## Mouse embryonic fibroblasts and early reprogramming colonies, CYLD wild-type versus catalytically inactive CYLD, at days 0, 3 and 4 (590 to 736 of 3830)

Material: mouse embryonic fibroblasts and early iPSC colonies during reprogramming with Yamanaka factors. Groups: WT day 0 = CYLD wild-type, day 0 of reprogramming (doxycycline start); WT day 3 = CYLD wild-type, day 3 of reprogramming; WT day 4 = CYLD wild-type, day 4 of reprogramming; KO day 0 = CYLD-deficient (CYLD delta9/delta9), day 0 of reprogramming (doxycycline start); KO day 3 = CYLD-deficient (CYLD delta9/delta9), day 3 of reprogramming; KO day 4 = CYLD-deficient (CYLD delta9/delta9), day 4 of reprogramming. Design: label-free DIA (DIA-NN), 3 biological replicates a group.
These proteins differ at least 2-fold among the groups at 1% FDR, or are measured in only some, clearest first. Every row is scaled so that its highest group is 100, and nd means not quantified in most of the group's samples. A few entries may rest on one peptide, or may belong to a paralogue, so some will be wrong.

| symbol | description | WT day 0 | WT day 3 | WT day 4 | KO day 0 | KO day 3 | KO day 4 |
| --- | --- | --- | --- | --- | --- | --- | --- |
| Dis3l2 | DIS3-like exonuclease 2 | 92 | 40 | 43 | 100 | 19 | 22 |
| Ide | Insulin-degrading enzyme | 46 | 88 | 100 | 30 | 49 | 46 |
| Twist2 | Twist-related protein 2 | 49 | 22 | 31 | 100 | 45 | 39 |
| Dnajc3 | DnaJ homolog subfamily C member 3 | 52 | 23 | 29 | 100 | 50 | 43 |
| Mrpl13 | Large ribosomal subunit protein uL13m | 33 | 60 | 63 | 62 | 100 | 97 |
| Arfgap1 | ADP-ribosylation factor GTPase-activating protein 1 | 100 | 70 | 87 | 66 | 40 | 30 |
| Txnrd3 | Thioredoxin reductase 3 | 26 | 98 | 100 | nd | 27 | 30 |
| Nme1/Nme2 | Nucleoside diphosphate kinase A | 47 | 93 | 100 | 21 | 28 | 23 |
| Prpsap2/Prpsap1 | Phosphoribosyl pyrophosphate synthase-associated protein 2 | 51 | 92 | 100 | 27 | 43 | 43 |
| Cav2 | Caveolin-2 | 79 | 21 | 36 | 100 | 50 | 38 |
| Prune1 | Exopolyphosphatase PRUNE1 | 56 | 88 | 100 | 24 | 33 | 32 |
| Dbnl | Drebrin-like protein | 56 | 85 | 100 | 31 | 41 | 40 |
| Prrc2a | Protein PRRC2A | 100 | 50 | 54 | 75 | 32 | 31 |
| Naa15 | N-alpha-acetyltransferase 15, NatA auxiliary subunit | 50 | 96 | 100 | 29 | 57 | 53 |
| Abitram | Protein Abitram | 58 | 85 | 100 | 26 | 37 | 45 |
| Pmm1/Pmm2 | Phosphomannomutase 1 | 58 | 82 | 100 | 24 | 41 | 40 |
| Sfxn1 | Sideroflexin-1 | 28 | 61 | 59 | 57 | 100 | 94 |
| Fkbp7 | Peptidyl-prolyl cis-trans isomerase FKBP7 | 51 | 20 | 22 | 100 | 52 | 26 |
| Rab8b | Ras-related protein Rab-8B | 24 | 18 | 20 | 100 | 53 | 43 |
| Dlg3 | Disks large homolog 3 | 96 | 31 | 51 | 100 | 33 | 28 |
| Apeh | Acylamino-acid-releasing enzyme | 45 | 90 | 100 | 30 | 43 | 38 |
| Dapk3 | Death-associated protein kinase 3 | 89 | 35 | 32 | 100 | 41 | 27 |
| Flna | Filamin-A | 100 | 41 | 46 | 84 | 42 | 31 |
| Pak4 | Serine/threonine-protein kinase PAK 4 | 33 | 100 | 94 | 22 | 41 | 63 |
| Mtco2 | Cytochrome c oxidase subunit 2 | 64 | 20 | 21 | 100 | 71 | 51 |
| Pgd | 6-phosphogluconate dehydrogenase, decarboxylating | 39 | 94 | 100 | 23 | 35 | 30 |
| Utp15 | U3 small nucleolar RNA-associated protein 15 homolog | 34 | 54 | 51 | 46 | 77 | 100 |
| Rrp9 | U3 small nucleolar RNA-interacting protein 2 | 35 | 58 | 59 | 50 | 84 | 100 |
| Nsun5 | 28S rRNA (cytosine-C(5))-methyltransferase | 32 | 66 | 55 | 41 | 80 | 100 |
| Txndc5 | Thioredoxin domain-containing protein 5 | 61 | 28 | 30 | 100 | 52 | 39 |
| Cobll1 | Cordon-bleu protein-like 1 | 100 | 44 | 57 | 79 | 28 | 30 |
| Sars1 | Serine--tRNA ligase, cytoplasmic | 35 | 100 | 98 | 23 | 46 | 38 |
| Fam3c | Protein FAM3C | 50 | 28 | 33 | 100 | 56 | 44 |
| Akap12 | A-kinase anchor protein 12 | 100 | 37 | 43 | 90 | 38 | 28 |
| Usp15 | Ubiquitin carboxyl-terminal hydrolase 15 | 52 | 100 | 80 | 27 | 58 | 60 |
| Prdx1 | Peroxiredoxin-1 | 38 | 100 | 93 | 23 | 34 | 37 |
| Tpst1 | Protein-tyrosine sulfotransferase 1 | 56 | 40 | 15 | 100 | 69 | 66 |
| Itga5 | Integrin alpha-5 | 79 | 25 | 29 | 100 | 52 | 34 |
| Sh3bgrl3 | SH3 domain-binding glutamic acid-rich-like protein 3 | 100 | 68 | 89 | 40 | 31 | 25 |
| Tpm2 | Tropomyosin beta chain | 41 | 18 | 27 | 100 | 24 | 15 |
| Mphosph10 | U3 small nucleolar ribonucleoprotein protein MPP10 | 31 | 60 | 51 | 49 | 78 | 100 |
| Epha2 | Ephrin type-A receptor 2 | 96 | 28 | 37 | 100 | 43 | 50 |
| Pisd | Phosphatidylserine decarboxylase proenzyme, mitochondrial | 31 | 70 | 74 | 40 | 98 | 100 |
| Sh3glb2 | Endophilin-B2 | 56 | 71 | 100 | 28 | 43 | 43 |
| Cstb | Cystatin-B | 100 | 63 | 71 | 27 | 22 | 17 |
| Pno1 | RNA-binding protein PNO1 | 38 | 76 | 60 | 34 | 83 | 100 |
| Elp1 | Elongator complex protein 1 | 38 | 100 | 97 | 27 | 66 | 71 |
| Necap1 | Adaptin ear-binding coat-associated protein 1 | 66 | 84 | 100 | 20 | 33 | 23 |
| Nifk | MKI67 FHA domain-interacting nucleolar phosphoprotein | 33 | 54 | 52 | 57 | 91 | 100 |
| Spr | Sepiapterin reductase | 48 | 93 | 100 | 26 | 51 | 47 |
| Ube2j1 | Ubiquitin-conjugating enzyme E2 J1 | 89 | 21 | 28 | 100 | 42 | 45 |
| Stat5a/Stat5b | Signal transducer and activator of transcription 5A | 37 | 100 | 98 | 28 | 90 | 85 |
| Plxna1 | Plexin-A1 | 85 | 36 | 34 | 100 | 64 | 65 |
| Bahd1 | Bromo adjacent homology domain-containing 1 protein | nd | 40 | 17 | 30 | 92 | 100 |
| Ccdc9 | Coiled-coil domain-containing protein 9 | 43 | 99 | 100 | 26 | 52 | 63 |
| Tmbim6 | Bax inhibitor 1 | 100 | 16 | 12 | 77 | 28 | 23 |
| Emd | Emerin | 88 | 29 | 32 | 100 | 47 | 45 |
| Per3 | Period circadian protein homolog 3 | 100 | 29 | 33 | 85 | 45 | nd |
| Aebp1 | Adipocyte enhancer-binding protein 1 | 84 | 28 | 34 | 100 | 45 | 38 |
| Rabggta | Geranylgeranyl transferase type-2 subunit alpha | 15 | 100 | 98 | 14 | 40 | 38 |
| Magea13 | MAGE family member A13 | 29 | 74 | 100 | nd | 18 | 32 |
| Fzd7 | Frizzled-7 | 51 | 23 | 23 | 100 | 56 | 36 |
| Ndufb10 | NADH dehydrogenase [ubiquinone] 1 beta subcomplex subunit 10 | 44 | 24 | 27 | 100 | 74 | 64 |
| Ube2d1 | Ubiquitin-conjugating enzyme E2 D1 | 21 | 100 | 99 | nd | 65 | 57 |
| Mettl13 | eEF1A lysine and N-terminal methyltransferase | 44 | 94 | 100 | 31 | 88 | 94 |
| Col4a5 | Col4a5 protein | 75 | nd | nd | 100 | 24 | 19 |
| Actn1 | Alpha-actinin-1 | 100 | 51 | 62 | 97 | 47 | 29 |
| Caskin2 | Caskin-2 | 15 | 100 | 100 | 21 | 68 | 70 |
| Heatr1 | HEAT repeat-containing protein 1 | 31 | 45 | 42 | 41 | 87 | 100 |
| Mdh1 | Malate dehydrogenase, cytoplasmic | 46 | 82 | 100 | 28 | 36 | 28 |
| Ptcd3 | Small ribosomal subunit protein mS39 | 29 | 59 | 62 | 54 | 93 | 100 |
| Dnm1l | Dynamin-1-like protein | 59 | 96 | 100 | 29 | 65 | 59 |
| Def6 | Differentially expressed in FDCP 6 | 31 | 85 | 100 | 21 | 44 | 47 |
| Hs2st1 | Heparan sulfate 2-O-sulfotransferase 1 | 58 | 25 | 32 | 100 | 64 | 51 |
| Znf706 | Zinc finger protein 706 | 94 | 98 | 100 | 27 | 41 | 46 |
| Wdr3 | WD repeat-containing protein 3 | 34 | 56 | 56 | 46 | 82 | 100 |
| Rabggtb | Geranylgeranyl transferase type-2 subunit beta | 42 | 67 | 100 | 27 | 48 | 47 |
| Angptl2 | Angiopoietin-related protein 2 | 83 | 26 | 36 | 100 | 52 | 32 |
| Ssh3 | Protein phosphatase Slingshot homolog 3 | nd | 68 | 100 | nd | 18 | 22 |
| Cap1 | Adenylyl cyclase-associated protein 1 | 100 | 71 | 91 | 63 | 43 | 31 |
| Grpel2 | GrpE protein homolog 2, mitochondrial | 14 | 75 | 82 | 49 | 83 | 100 |
| Pimreg | Protein PIMREG | 99 | 59 | nd | 100 | 17 | 18 |
| Prep | Prolyl endopeptidase | 44 | 98 | 100 | 26 | 49 | 44 |
| Nob1 | RNA-binding protein NOB1 | 49 | 100 | 68 | 24 | 49 | 60 |
| Ddx27 | Probable ATP-dependent RNA helicase DDX27 | 33 | 55 | 55 | 52 | 84 | 100 |
| Wfs1 | Wolframin | 61 | 22 | 28 | 100 | 63 | 55 |
| Fkbp5 | Peptidyl-prolyl cis-trans isomerase FKBP5 | 45 | 100 | 87 | 34 | 91 | 90 |
| Wdr75 | WD repeat-containing protein 75 | 31 | 44 | 46 | 43 | 84 | 100 |
| Cbl | E3 ubiquitin-protein ligase CBL | 86 | 99 | 100 | 26 | 35 | 38 |
| Exo1 | Exonuclease 1 | 100 | 56 | 61 | 44 | 31 | 35 |
| Aplf | Aprataxin and PNK-like factor | 42 | 88 | 100 | 23 | 65 | 71 |
| Hebp1 | Heme-binding protein 1 | 44 | 81 | 100 | 22 | 45 | 55 |
| RtcA | RNA 3'-terminal phosphate cyclase | 60 | 99 | 100 | 32 | 78 | 83 |
| Sra1 | Steroid receptor RNA activator 1 | 100 | 50 | 60 | 20 | 23 | 17 |
| Plau | Urokinase-type plasminogen activator | 100 | 17 | 13 | 86 | 16 | 16 |
| Cpne2 | Copine-2 | 66 | 26 | 27 | 100 | 50 | 54 |
| Pgam1 | Phosphoglycerate mutase 1 | 49 | 100 | 94 | 25 | 39 | 36 |
| Nudt2 | Bis(5'-nucleosyl)-tetraphosphatase [asymmetrical] | 28 | 100 | 91 | 21 | 57 | 41 |
| Nosip | Nitric oxide synthase-interacting protein | 52 | 88 | 100 | 32 | 61 | 76 |
| S100a4 | Protein S100-A4 | 100 | 38 | 44 | 67 | 36 | 22 |
| Fsaf1 | 40S small subunit processome assembly factor 1 | 33 | 64 | 62 | 44 | 82 | 100 |
| Prdx2 | Peroxiredoxin-2 | 34 | 81 | 100 | 26 | 49 | 38 |
| Cse1l | Exportin-2 | 43 | 100 | 88 | 27 | 44 | 45 |
| Tkt | Transketolase | 51 | 98 | 100 | 30 | 43 | 36 |
| Tars2 | Threonine--tRNA ligase, mitochondrial | 28 | 80 | 61 | 50 | 100 | 96 |
| Gmppb | Mannose-1-phosphate guanylyltransferase catalytic subunit beta | 81 | 86 | 100 | 26 | 35 | 32 |
| Cpped1 | Serine/threonine-protein phosphatase CPPED1 | 29 | 100 | 98 | 19 | 29 | 32 |
| Cthrc1 | Collagen triple helix repeat-containing protein 1 | 84 | 38 | 59 | 100 | 50 | 28 |
| Grsf1 | G-rich sequence factor 1 | 36 | 68 | 66 | 53 | 86 | 100 |
| Pard6g | Partitioning defective 6 homolog gamma | 100 | 18 | 26 | 89 | 73 | 84 |
| Galk2 | N-acetylgalactosamine kinase | 62 | 88 | 100 | 19 | 56 | 47 |
| Gstt1 | Glutathione S-transferase theta-1 | nd | 61 | 100 | nd | 57 | 16 |
| Gdi2 | Rab GDP dissociation inhibitor beta | 57 | 89 | 100 | 28 | 34 | 30 |
| Slc25a13 | Electrogenic aspartate/glutamate antiporter SLC25A13, mitochondrial | 28 | 55 | 73 | 55 | 79 | 100 |
| Rnaseh2a | Ribonuclease H2 subunit A | 34 | 89 | 100 | nd | 20 | 21 |
| Sipa1l1 | Signal-induced proliferation-associated 1-like protein 1 | 100 | 27 | 39 | 100 | 35 | 34 |
| Timm8a1 | Mitochondrial import inner membrane translocase subunit Tim8 A | 13 | 63 | 54 | 43 | 100 | 83 |
| Alx4/Prrx1/Shox2 | Homeobox protein aristaless-like 4 | 100 | 41 | 42 | 49 | 30 | 26 |
| Ddt | D-dopachrome decarboxylase | 51 | 68 | 100 | 31 | 28 | 25 |
| Agl | Glycogen debranching enzyme | 100 | 37 | 48 | 24 | 24 | 31 |
| H2-L | H-2 class I histocompatibility antigen, L-D alpha chain | 28 | 24 | 22 | 100 | 74 | 51 |
| Dnajb5/Dnajb4 | DnaJ homolog subfamily B member 5 | 100 | 28 | 48 | 45 | 28 | 23 |
| Eml2 | Echinoderm microtubule-associated protein-like 2 | nd | 59 | 100 | 25 | 33 | 17 |
| Amacr | Alpha-methylacyl-CoA racemase | 58 | 26 | 23 | 100 | 44 | 42 |
| Sbds | Ribosome maturation protein SBDS | 67 | 75 | 100 | 29 | 39 | 41 |
| Ppia | Peptidyl-prolyl cis-trans isomerase A | 33 | 100 | 98 | 22 | 33 | 34 |
| Cyb5r1 | NADH-cytochrome b5 reductase 1 | 87 | 25 | 37 | 100 | 63 | 58 |
| Tpbg | Trophoblast glycoprotein | 44 | 15 | 17 | 100 | 45 | 25 |
| Glod4 | Glyoxalase domain-containing protein 4 | 27 | 100 | 96 | 28 | 47 | 41 |
| Pnpt1 | Polyribonucleotide nucleotidyltransferase 1, mitochondrial | 32 | 57 | 52 | 62 | 86 | 100 |
| Sh3pxd2b | SH3 and PX domain-containing protein 2B | 59 | 99 | 100 | 32 | 42 | 41 |
| Shtn1 | Shootin-1 | nd | 64 | 100 | nd | 18 | 26 |
| Rbm19 | Probable RNA-binding protein 19 | 34 | 54 | 52 | 44 | 79 | 100 |
| Gnpnat1 | Glucosamine 6-phosphate N-acetyltransferase | 33 | 96 | 100 | 24 | 59 | 59 |
| Suclg2 | Succinate--CoA ligase [GDP-forming] subunit beta, mitochondrial | 30 | 58 | 58 | 68 | 99 | 100 |
| Spout1 | 28S rRNA (uridine-N(3))-methyltransferase | 33 | 54 | 46 | 37 | 80 | 100 |
| Eif2b5 | Translation initiation factor eIF2B subunit epsilon | 54 | 98 | 100 | 32 | 52 | 49 |
| Scarf2 | Scavenger receptor class F member 2 | 51 | 36 | 25 | 100 | 26 | 21 |
| Cfl2 | Cofilin-2 | 100 | 62 | 83 | 59 | 32 | 25 |
| Osbpl2 | Oxysterol-binding protein-related protein 2 | 62 | 74 | 100 | 21 | 77 | 79 |
| Cenpq | Centromere protein Q | 16 | 47 | 44 | 44 | 65 | 100 |
| Phb1 | Prohibitin 1 | 30 | 51 | 54 | 62 | 100 | 99 |
| Drg2 | Developmentally-regulated GTP-binding protein 2 | 78 | 91 | 100 | 33 | 77 | 74 |
| Chek2 | Serine/threonine-protein kinase Chk2 | 30 | 100 | 93 | 21 | 63 | 73 |
| Mtif3 | Translation initiation factor IF-3, mitochondrial | 26 | 79 | 88 | 58 | 99 | 100 |
| Mrrf | Ribosome-recycling factor, mitochondrial | 26 | 68 | 60 | 38 | 88 | 100 |
| Loxl1 | Lysyl oxidase homolog 1 | 78 | 27 | 28 | 100 | 60 | 27 |